Urinary metabolites in people with advanced lung cancer by time before death (reversed-phase LC-MS, positive mode)

Spot urine was collected from inpatients with incurable lung cancer receiving hospital or hospice care. Each patient's sample closest to death was grouped by how many weeks before death it was taken, which was determined afterwards. Each group is a different set of patients. Samples were taken at no fixed time and were not corrected for urine concentration.

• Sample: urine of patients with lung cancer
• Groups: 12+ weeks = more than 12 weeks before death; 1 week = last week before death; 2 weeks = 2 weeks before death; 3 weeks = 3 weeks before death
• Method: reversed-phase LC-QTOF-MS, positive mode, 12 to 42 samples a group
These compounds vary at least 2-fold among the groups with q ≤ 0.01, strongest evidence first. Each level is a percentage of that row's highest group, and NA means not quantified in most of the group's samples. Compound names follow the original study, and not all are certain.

• Dihydrouracil  12+ weeks = 15, 1 week = 100, 2 weeks = 88, 3 weeks = 46
• Creatine  12+ weeks = 15, 1 week = 100, 2 weeks = 99, 3 weeks = 52
• 5-Methoxyindoleacetic acid  12+ weeks = 23, 1 week = 100, 2 weeks = 53, 3 weeks = 50
• Trigonelline  12+ weeks = 100, 1 week = 17, 2 weeks = 52, 3 weeks = 49
• Catechol  12+ weeks = 28, 1 week = 100, 2 weeks = 58, 3 weeks = 80
• Carnitine  12+ weeks = 26, 1 week = 89, 2 weeks = 100, 3 weeks = 72
• 2-Methylglutaric acid  12+ weeks = 29, 1 week = 100, 2 weeks = 64, 3 weeks = 38
• 3-Methylglutaric acid  12+ weeks = 30, 1 week = 100, 2 weeks = 64, 3 weeks = 34
• Cysteine  12+ weeks = 100, 1 week = 35, 2 weeks = 63, 3 weeks = 41
• Adipic acid  12+ weeks = 34, 1 week = 100, 2 weeks = 64, 3 weeks = 51
• Caffeine  12+ weeks = 100, 1 week = 35, 2 weeks = 48, 3 weeks = 31
• 2,3-Pyridinedicarboxylic acid  12+ weeks = 37, 1 week = 100, 2 weeks = 42, 3 weeks = 40

Creatine and dihydrouracil are highest in the final week and low more than twelve weeks before death; a rise in creatine fits the muscle breakdown that accompanies dying. The coffee and food constituents caffeine and trigonelline are highest far from death, as is cysteine, consistent with falling intake. Differences in medication and hydration between patients may also contribute.